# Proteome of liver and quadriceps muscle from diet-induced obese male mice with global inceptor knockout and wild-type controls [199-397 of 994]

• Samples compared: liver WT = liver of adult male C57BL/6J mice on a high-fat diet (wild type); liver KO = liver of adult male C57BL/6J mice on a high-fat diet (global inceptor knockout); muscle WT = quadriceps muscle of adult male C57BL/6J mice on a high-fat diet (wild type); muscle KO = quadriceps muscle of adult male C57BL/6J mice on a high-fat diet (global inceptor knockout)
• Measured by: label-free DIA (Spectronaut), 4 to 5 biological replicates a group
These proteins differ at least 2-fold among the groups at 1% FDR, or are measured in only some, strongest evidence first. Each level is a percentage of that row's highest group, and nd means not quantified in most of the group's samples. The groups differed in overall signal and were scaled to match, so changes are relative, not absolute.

| gene | protein id | protein | liver WT | liver KO | muscle WT | muscle KO |
| --- | --- | --- | --- | --- | --- | --- |
| Atl2 | Q6PA06 | Atlastin-2 | 16 | 14 | 100 | 80 |
| Myh11 | A0A2R8VHF9 | Isoform of O08638, Myosin-11 | 9 | 9 | 79 | 100 |
| Mpi | Q924M7 | Mannose-6-phosphate isomerase | 14 | 17 | 96 | 100 |
| Camk2a | F8WIS9 | Isoform of P11798, Calcium/calmodulin-dependent protein kinase | 11 | 5 | 100 | 89 |
| Lrrc59 | Q922Q8 | Leucine-rich repeat-containing protein 59 | 100 | 55 | nd | 6 |
| Macrod1 | Q922B1 | ADP-ribose glycohydrolase MACROD1 | 17 | 8 | 81 | 100 |
| Pabpc1 | P29341 | Polyadenylate-binding protein 1 | 100 | 88 | 20 | 11 |
| Tnxb | A0A5F8MPH8 | Tenascin XB | 13 | 10 | 100 | 84 |
| Echdc3 | Q9D7J9 | Enoyl-CoA hydratase domain-containing protein 3, mitochondrial | 100 | 52 | 11 | 5 |
| Hba-a1 | Q91VB8 | Isoform of P01942, GLOBIN domain-containing protein | 100 | 54 | 14 | 6 |
| Acox1 | Q9R0H0 | Peroxisomal acyl-coenzyme A oxidase 1 | 79 | 100 | 7 | 5 |
| Npas3 | Q9QZQ0 | Neuronal PAS domain-containing protein 3 | 3 | nd | 100 | nd |
| Nek7 | Q9ES74 | Serine/threonine-protein kinase Nek7 | 11 | 15 | 81 | 100 |
| Ppic | P30412 | Peptidyl-prolyl cis-trans isomerase C | 6 | nd | 100 | 98 |
| Sdr39u1 | Q5M8N4 | Epimerase family protein SDR39U1 | 7 | 6 | 100 | 95 |
| Tnnc2 | P20801 | Troponin C, skeletal muscle | 5 | nd | 27 | 100 |
| Agl | F8VPN4 | 4-alpha-glucanotransferase | 10 | 12 | 56 | 100 |
| Fabp4 | P04117 | Fatty acid-binding protein, adipocyte | 6 | 5 | 100 | 92 |
| Rpl29 | P47915 | Large ribosomal subunit protein eL29 | 100 | 88 | 11 | 5 |
| Ywhag | P61982 | 14-3-3 protein gamma | 18 | 16 | 89 | 100 |
| Abat | P61922 | 4-aminobutyrate aminotransferase, mitochondrial | 41 | 100 | 13 | 3 |
| Ctnna1 | P26231 | Catenin alpha-1 | 91 | 100 | 14 | 18 |
| Pcx | E9QPD7 | Isoform of Q05920, Pyruvate carboxylase | 100 | 76 | 12 | 11 |
| Slc25a12 | Q8BH59 | Electrogenic aspartate/glutamate antiporter SLC25A12, mitochondrial | 14 | 14 | 94 | 100 |
| Ndufb3 | Q9CQZ6 | NADH dehydrogenase [ubiquinone] 1 beta subcomplex subunit 3 | 13 | 15 | 100 | 83 |
| Anxa2 | P07356 | Annexin A2 | 18 | 16 | 100 | 84 |
| Sypl1 | O09117 | Synaptophysin-like protein 1 | 7 | 15 | 100 | 62 |
| Ldha | P06151 | L-lactate dehydrogenase A chain | 15 | 14 | 80 | 100 |
| Hspb1 | P14602 | Heat shock protein beta-1 | 4 | 5 | 19 | 100 |
| Pon1 | P52430 | Serum paraoxonase/arylesterase 1 | 21 | 100 | 4 | 4 |
| Pdia4 | P08003 | Protein disulfide-isomerase A4 | 100 | 69 | 19 | 14 |
| Mettl26 | Q9DCS2 | Methyltransferase-like 26 | 100 | 73 | 9 | 6 |
| Sptb | Q3UGX2 | Isoform of P15508, Spectrin beta chain | 17 | 14 | 94 | 100 |
| Morf4l1 | P60762 | Mortality factor 4-like protein 1 | 100 | 95 | 5 | nd |
| Sephs2 | P97364 | Selenide, water dikinase 2 | 100 | 82 | 6 | 11 |
| Blvrb | Q923D2 | Flavin reductase (NADPH) | 99 | 100 | 9 | 18 |
| Vdac1 | Q60932 | Non-selective voltage-gated ion channel VDAC1 | 18 | 16 | 100 | 93 |
| Rdh11 | Q9QYF1 | Retinol dehydrogenase 11 | 68 | 100 | 18 | 7 |
| Tars3 | Q8BLY2 | Threonine--tRNA ligase 2, cytoplasmic | 13 | 13 | 84 | 100 |
| Nt5c3a | Q9D020 | Cytosolic 5'-nucleotidase 3A | 16 | 20 | 100 | 94 |
| Ebp | P70245 | 3-beta-hydroxysteroid-Delta(8),Delta(7)-isomerase | 19 | 100 | 4 | 4 |
| Lasp1 | Q61792 | LIM and SH3 domain protein 1 | 100 | 73 | 16 | 12 |
| Cyp2d22 | Q9JKY7 | Cytochrome P450 CYP2D22 | 50 | 100 | 3 | 5 |
| Lamb1 | P02469 | Laminin subunit beta-1 | 9 | nd | 98 | 100 |
| Dcun1d2 | Q8BZJ7 | DCN1-like protein 2 | 6 | 17 | 100 | 61 |
| B2m | P01887 | Beta-2-microglobulin | 100 | 68 | 7 | 9 |
| Acaa1a | Q921H8 | 3-ketoacyl-CoA thiolase A, peroxisomal | 100 | 71 | 5 | 4 |
| Ugt2b34 | Q8K154 | UDP-glucuronosyltransferase | 6 | 8 | 100 | nd |
| Hsdl1 | Q8BTX9 | Inactive hydroxysteroid dehydrogenase-like protein 1 | 5 | 18 | 37 | 100 |
| Slc25a1 | Q8JZU2 | Tricarboxylate transport protein, mitochondrial | 56 | 100 | 5 | 7 |
| Cavin1 | O54724 | Caveolae-associated protein 1 | 11 | 9 | 93 | 100 |
| Prkacb | P68181 | cAMP-dependent protein kinase catalytic subunit beta | 7 | 8 | 47 | 100 |
| Agfg2 | Q80WC7 | Arf-GAP domain and FG repeat-containing protein 2 | 52 | 100 | nd | 8 |
| Gapdh | P16858 | Glyceraldehyde-3-phosphate dehydrogenase | 17 | 14 | 100 | 93 |
| Acad12 | D3Z7X0 | Acyl-Coenzyme A dehydrogenase family, member 12 | 8 | 18 | 81 | 100 |
| Aamdc | Q8R0P4 | Mth938 domain-containing protein | 5 | 4 | 28 | 100 |
| Ganab | Q8BHN3 | Neutral alpha-glucosidase AB | 100 | 81 | 11 | 20 |
| Pcmt1 | P23506 | Protein-L-isoaspartate(D-aspartate) O-methyltransferase | 15 | 11 | 100 | 75 |
| Lap3 | Q9CPY7 | Cytosol aminopeptidase | 100 | 89 | 18 | 15 |
| Por | P37040 | NADPH--cytochrome P450 reductase | 100 | 100 | 16 | 19 |
| Npepps | Q11011 | Puromycin-sensitive aminopeptidase | 16 | 15 | 100 | 92 |
| Hmgcl | P38060 | Hydroxymethylglutaryl-CoA lyase, mitochondrial | 100 | 65 | 7 | 8 |
| Ndufb7 | Q9CR61 | NADH dehydrogenase [ubiquinone] 1 beta subcomplex subunit 7 | 15 | 13 | 69 | 100 |
| Itga7 | Q61738 | Integrin alpha-7 | 8 | 8 | 96 | 100 |
| Galm | Q8K157 | Galactose mutarotase | 100 | 73 | nd | 8 |
| Lancl1 | O89112 | Glutathione S-transferase LANCL1 | 6 | 18 | 63 | 100 |
| Hdlbp | Q8VDJ3 | Vigilin | 100 | 99 | 21 | 15 |
| Ogdh | Q60597 | 2-oxoglutarate dehydrogenase complex component E1 | 12 | 14 | 46 | 100 |
| Capzb | P47757 | F-actin-capping protein subunit beta | 22 | 12 | 62 | 100 |
| Slc4a4 | A7E1Z5 | Isoform of O88343, Anion exchange protein | 100 | 84 | nd | 5 |
| Pdia3 | P27773 | Protein disulfide-isomerase A3 | 100 | 97 | 15 | 17 |
| Cobll1 | Q3UMF0 | Cordon-bleu protein-like 1 | 100 | 97 | nd | 9 |
| Ddi2 | A2ADY9 | Protein DDI1 homolog 2 | 100 | 47 | nd | 4 |
| Lcp1 | Q61233 | Plastin-2 | 91 | 100 | 16 | 18 |
| Tbc1d4 | Q8BYJ6 | TBC1 domain family member 4 | 8 | 10 | nd | 100 |
| Vdac3 | Q60931 | Non-selective voltage-gated ion channel VDAC3 | 12 | 20 | 93 | 100 |
| Rtn4 | Q99P72 | Reticulon-4 | 5 | 4 | 43 | 100 |
| Bgn | P28653 | Biglycan | 12 | 13 | 72 | 100 |
| Pdcl3 | Q8BVF2 | Phosducin-like protein 3 | 7 | 30 | 57 | 100 |
| Anxa6 | P14824 | Annexin A6 | 20 | 17 | 50 | 100 |
| C6 | E9Q6D8 | Complement component C6 | 82 | 100 | 20 | 7 |
| Abca6 | Q8K441 | ATP-binding cassette sub-family A member 6 | 45 | 100 | 5 | 6 |
| Gstt1 | Q64471 | Glutathione S-transferase theta-1 | 100 | 54 | 11 | 6 |
| Ephx2 | P34914 | Bifunctional epoxide hydrolase 2 | 100 | 91 | 9 | 11 |
| Aldh7a1 | Q9DBF1 | Alpha-aminoadipic semialdehyde dehydrogenase | 100 | 94 | 15 | 21 |
| Armt1 | A6H630 | Damage-control phosphatase ARMT1 | 10 | 21 | 97 | 100 |
| Anxa11 | P97384 | Annexin A11 | 18 | 12 | 40 | 100 |
| Abcd3 | P55096 | ATP-binding cassette sub-family D member 3 | 100 | 99 | 5 | 10 |
| Dag1 | Q62165 | Dystroglycan 1 | 16 | 18 | 100 | 91 |
| Slc25a11 | Q9CR62 | Mitochondrial 2-oxoglutarate/malate carrier protein | 6 | 16 | 100 | 93 |
| Zbtb16 | Q3UQ17 | Zinc finger and BTB domain-containing 16 | 8 | 17 | 100 | 67 |
| Fhod1 | Q6P9Q4 | FH1/FH2 domain-containing protein 1 | 6 | 7 | 23 | 100 |
| Inmt | P40936 | Indolethylamine N-methyltransferase | 83 | 100 | 4 | 7 |
| Ppm1g | Q61074 | Protein phosphatase 1G | 100 | 41 | 18 | 5 |
| Carhsp1 | Q9CR86 | Calcium-regulated heat stable protein 1 | 100 | 65 | 22 | 13 |
| Haao | Q78JT3 | 3-hydroxyanthranilate 3,4-dioxygenase | 100 | 62 | 3 | nd |
| Hsd17b4 | P51660 | Peroxisomal multifunctional enzyme type 2 | 81 | 100 | 11 | 12 |
| Ints6 | Q6PCM2 | Integrator complex subunit 6 | 4 | 3 | 100 | nd |
| Aldh9a1 | Q9JLJ2 | 4-trimethylaminobutyraldehyde dehydrogenase | 100 | 88 | nd | 11 |
| Ubac1 | Q8VDI7 | Ubiquitin-associated domain-containing protein 1 | 10 | 10 | 62 | 100 |
| Rab12 | P35283 | Ras-related protein Rab-12 | 6 | 6 | 100 | 21 |
| Col6a1 | Q04857 | Collagen alpha-1(VI) chain | 10 | 10 | 48 | 100 |
| Adk | P55264 | Adenosine kinase | 92 | 100 | 10 | 15 |
| Mthfd1 | Q922D8 | C-1-tetrahydrofolate synthase, cytoplasmic | 100 | 99 | 18 | 21 |
| Vmp1 | Q99KU0 | Vacuole membrane protein 1 | 13 | 14 | 100 | 68 |
| Uqcc2 | Q9CQY6 | Ubiquinol-cytochrome c reductase complex assembly factor 2 | 22 | 16 | 100 | 100 |
| Ctnnb1 | Q02248 | Catenin beta-1 | 78 | 100 | 17 | 17 |
| Immt | Q8CAQ8 | MICOS complex subunit Mic60 | 20 | 22 | 86 | 100 |
| Snta1 | Q61234 | Alpha-1-syntrophin | 7 | 4 | 24 | 100 |
| Cab39 | Q06138 | Calcium-binding protein 39 | 12 | 19 | 71 | 100 |
| Hacl1 | Q9QXE0 | 2-hydroxyacyl-CoA lyase 1 | 100 | 89 | 11 | 9 |
| Copa | Q8CIE6 | Coatomer subunit alpha | 94 | 100 | 23 | 21 |
| Rplp2 | P99027 | Large ribosomal subunit protein P2 | 100 | 68 | 15 | 17 |
| Oxsr1 | Q6P9R2 | Serine/threonine-protein kinase OSR1 | 13 | 21 | 100 | 58 |
| Eef1a2 | P62631 | Elongation factor 1-alpha 2 | nd | 6 | 100 | 98 |
| Ppp2r2a | Q6P1F6 | Serine/threonine-protein phosphatase 2A 55 kDa regulatory subunit B alpha isoform | 18 | 19 | 100 | 83 |
| Acot9 | Q9R0X4 | Acyl-coenzyme A thioesterase 9, mitochondrial | 14 | 17 | 100 | 83 |
| Npc2 | Q9Z0J0 | NPC intracellular cholesterol transporter 2 | 79 | 100 | 18 | 25 |
| Bckdk | O55028 | Branched-chain alpha-ketoacid dehydrogenase kinase | 6 | 7 | 28 | 100 |
| Irf3 | P70671 | Interferon regulatory factor 3 | 100 | 61 | 18 | 10 |
| Igha | A0A075B6A3 | Isoform of A0A0A6YXW6, Immunoglobulin heavy constant alpha | 100 | 69 | 35 | 9 |
| Hsp90b1 | P08113 | Endoplasmin | 52 | 100 | 17 | 18 |
| Mtarc2 | Q922Q1 | Mitochondrial amidoxime reducing component 2 | 80 | 100 | 17 | 10 |
| P4hb | P09103 | Protein disulfide-isomerase | 100 | 72 | 22 | 20 |
| Abcc9 | P70170 | ATP-binding cassette sub-family C member 9 | 5 | 8 | 100 | 51 |
| Dlat | Q8BMF4 | Dihydrolipoyllysine-residue acetyltransferase component of pyruvate dehydrogenase complex, mitochondrial | 24 | 18 | 100 | 99 |
| Pebp1 | P70296 | Phosphatidylethanolamine-binding protein 1 | 31 | 22 | 100 | 84 |
| Usp15 | Q8R5H1 | Ubiquitin carboxyl-terminal hydrolase 15 | 15 | 17 | 98 | 100 |
| Otud6b | Q8K2H2 | Deubiquitinase OTUD6B | 19 | 21 | 100 | 100 |
| Flnb | Q80X90 | Filamin-B | 92 | 100 | 20 | 22 |
| Ddt | O35215 | D-dopachrome decarboxylase | 100 | 67 | 14 | 11 |
| Nucb1 | Q02819 | Nucleobindin-1 | 100 | 78 | 17 | 20 |
| Ddah1 | Q9CWS0 | N(G),N(G)-dimethylarginine dimethylaminohydrolase 1 | 100 | 89 | 11 | 21 |
| Lactb2 | Q99KR3 | Endoribonuclease LACTB2 | 96 | 100 | 15 | 21 |
| Fdps | Q920E5 | Farnesyl pyrophosphate synthase | 86 | 100 | 14 | 15 |
| Rrbp1 | A2AVJ7 | Isoform of Q99PL5, Rib_recp_KP_reg domain-containing protein | 100 | 77 | 14 | 9 |
| Dbi | P31786 | Acyl-CoA-binding protein | 100 | 19 | 9 | 7 |
| Cavin2 | Q63918 | Caveolae-associated protein 2 | 21 | 23 | 97 | 100 |
| Bzw2 | Q91VK1 | eIF5-mimic protein 1 | nd | 11 | 60 | 100 |
| Pdha1 | P35486 | Pyruvate dehydrogenase E1 component subunit alpha, somatic form, mitochondrial | 11 | 13 | 33 | 100 |
| Phospho1 | Q8R2H9 | Phosphoethanolamine/phosphocholine phosphatase | nd | 4 | nd | 100 |
| Nefm | A0A0R4J036 | Isoform of P08553, 160 kDa neurofilament protein | 12 | 13 | 88 | 100 |
| Bcap29 | Q61334 | B-cell receptor-associated protein 29 | 9 | 24 | 66 | 100 |
| Set | Q9EQU5 | Protein SET | 100 | 78 | 13 | 18 |
| Cul5 | Q9D5V5 | Cullin-5 | 16 | 13 | 98 | 100 |
| Hibadh | Q99L13 | 3-hydroxyisobutyrate dehydrogenase, mitochondrial | 100 | 62 | 17 | 13 |
| Uqcrb | Q9D855 | Cytochrome b-c1 complex subunit 7 | 19 | 22 | 100 | 79 |
| Acin1 | Q9JIX8 | Apoptotic chromatin condensation inducer in the nucleus | 100 | 84 | 19 | 17 |
| Mdh2 | P08249 | Malate dehydrogenase, mitochondrial | 19 | 24 | 77 | 100 |
| Sucla2 | Q9Z2I9 | Succinate--CoA ligase [ADP-forming] subunit beta, mitochondrial | 22 | 24 | 98 | 100 |
| Snd1 | Q78PY7 | Staphylococcal nuclease domain-containing protein 1 | 93 | 100 | 19 | 23 |
| H2az1/H2az2 | P0C0S6 | Histone H2A.Z | 52 | 100 | 15 | 6 |
| Asrgl1 | Q8C0M9 | Isoaspartyl peptidase/L-asparaginase | 10 | 12 | 90 | 100 |
| Gtf2e2 | Q9D902 | General transcription factor IIE subunit 2 | 100 | 54 | nd | 12 |
| Pgrmc2 | Q80UU9 | Membrane-associated progesterone receptor component 2 | 100 | 100 | 7 | 11 |
| Echdc1 | Q9D9V3 | Ethylmalonyl-CoA decarboxylase | 58 | 100 | 8 | 12 |
| Tmem134 | Q8R0J4 | Transmembrane protein 134 | 100 | 8 | nd | nd |
| Lmf1 | Q3U3R4 | Lipase maturation factor 1 | 67 | 100 | nd | 6 |
| Akr1a1 | Q9JII6 | Aldo-keto reductase family 1 member A1 | 83 | 100 | 25 | 16 |
| Grn | P28798 | Progranulin | 100 | 70 | 20 | 15 |
| Pdia6 | Q922R8 | Protein disulfide-isomerase A6 | 100 | 68 | 18 | 20 |
| Ywhae | P62259 | 14-3-3 protein epsilon | 25 | 23 | 82 | 100 |
| Canx | P35564 | Calnexin | 100 | 79 | 20 | 24 |
| Pitpna | P53810 | Phosphatidylinositol transfer protein alpha isoform | 15 | 34 | 100 | 89 |
| Capn1 | O35350 | Calpain-1 catalytic subunit | 15 | 20 | 90 | 100 |
| Lyrm7 | Q9DA03 | Complex III assembly factor LYRM7 | 7 | 56 | nd | 100 |
| Cd99l2 | Q8BIF0 | CD99 antigen-like protein 2 | nd | 16 | 86 | 100 |
| Ankrd2 | Q9WV06 | Ankyrin repeat domain-containing protein 2 | nd | nd | 20 | 100 |
| Cnn3 | Q9DAW9 | Calponin-3 | 100 | 48 | 14 | 16 |
| Arpc1b | Q9WV32 | Actin-related protein 2/3 complex subunit 1B | 100 | 65 | 23 | 14 |
| Tap1 | P21958 | Antigen peptide transporter 1 | 7 | 8 | 100 | nd |
| Pex14 | Q9R0A0 | Peroxisomal membrane protein PEX14 | 100 | 79 | 17 | 10 |
| P33monox | Q9DBN4 | Putative monooxygenase p33MONOX | 13 | 10 | 100 | 85 |
| U2af2 | P26369 | Splicing factor U2AF 65 kDa subunit | 100 | 79 | 9 | 42 |
| Zfp444 | Q3TDV8 | Isoform of Q3TDV8, SCAN box domain-containing protein | 8 | 19 | 100 | 75 |
| Srsf3 | P84104 | Serine/arginine-rich splicing factor 3 | 77 | 100 | 7 | 13 |
| Plxnb2 | B2RXS4 | Plexin-B2 | 52 | 100 | nd | 6 |
| Suclg2 | Q9Z2I8 | Succinate--CoA ligase [GDP-forming] subunit beta, mitochondrial | 100 | 90 | 25 | 28 |
| Osbpl8 | B9EJ86 | Oxysterol-binding protein-related protein 8 | 71 | 100 | nd | 11 |
| Col6a2 | Q02788 | Collagen alpha-2(VI) chain | 8 | 11 | 27 | 100 |
| Scpep1 | Q920A5 | Retinoid-inducible serine carboxypeptidase | 52 | 100 | 10 | 12 |
| Efhd2 | Q8C845 | Isoform of Q9D8Y0, EF-hand domain-containing protein D2 | 92 | 100 | 16 | 14 |
| Gsn | P13020 | Gelsolin | 17 | 16 | 63 | 100 |
| Qdpr | Q8BVI4 | Dihydropteridine reductase | 100 | 96 | 28 | 26 |
| Ubl3 | Q9Z2M6 | Ubiquitin-like protein 3 | nd | 7 | nd | 100 |
| Hook3 | Q8BUK6 | Protein Hook homolog 3 | 19 | 23 | 91 | 100 |
| Ktn1 | A0A087WP85 | Isoform of Q61595, Rib_recp_KP_reg domain-containing protein | 30 | 20 | 100 | 95 |
| Isg15 | Q64339 | Ubiquitin-like protein ISG15 | 76 | 100 | 9 | 12 |
| Tpd52l1 | B2RUC1 | Isoform of O54818, Tpd52l1 protein | 14 | 13 | 100 | 60 |
| Ubr3 | Q5U430 | E3 ubiquitin-protein ligase UBR3 | 13 | 19 | 91 | 100 |
| Hint2 | Q9D0S9 | Adenosine 5'-monophosphoramidase HINT2 | 100 | 91 | 10 | 20 |
| Cyp4a10 | O88833 | Cytochrome P450 4A10 | 100 | 21 | nd | nd |
| Sntb1 | Q99L88 | Beta-1-syntrophin | 14 | 13 | 100 | 61 |
| Arsa | P50428 | Arylsulfatase A | 100 | 67 | nd | 9 |
| Mpdu1 | Q9R0Q9 | Mannose-P-dolichol utilization defect 1 protein | 72 | 100 | nd | 9 |
| Tma7 | Q8K003 | Translation machinery-associated protein 7 | 21 | 26 | 97 | 100 |
| Pank4 | Q80YV4 | 4'-phosphopantetheine phosphatase | 18 | 15 | 100 | 99 |
| Col6a5 | A6H584 | Collagen alpha-5(VI) chain | 15 | 20 | 90 | 100 |
| Dpp4 | P28843 | Dipeptidyl peptidase 4 | 49 | 100 | 7 | 8 |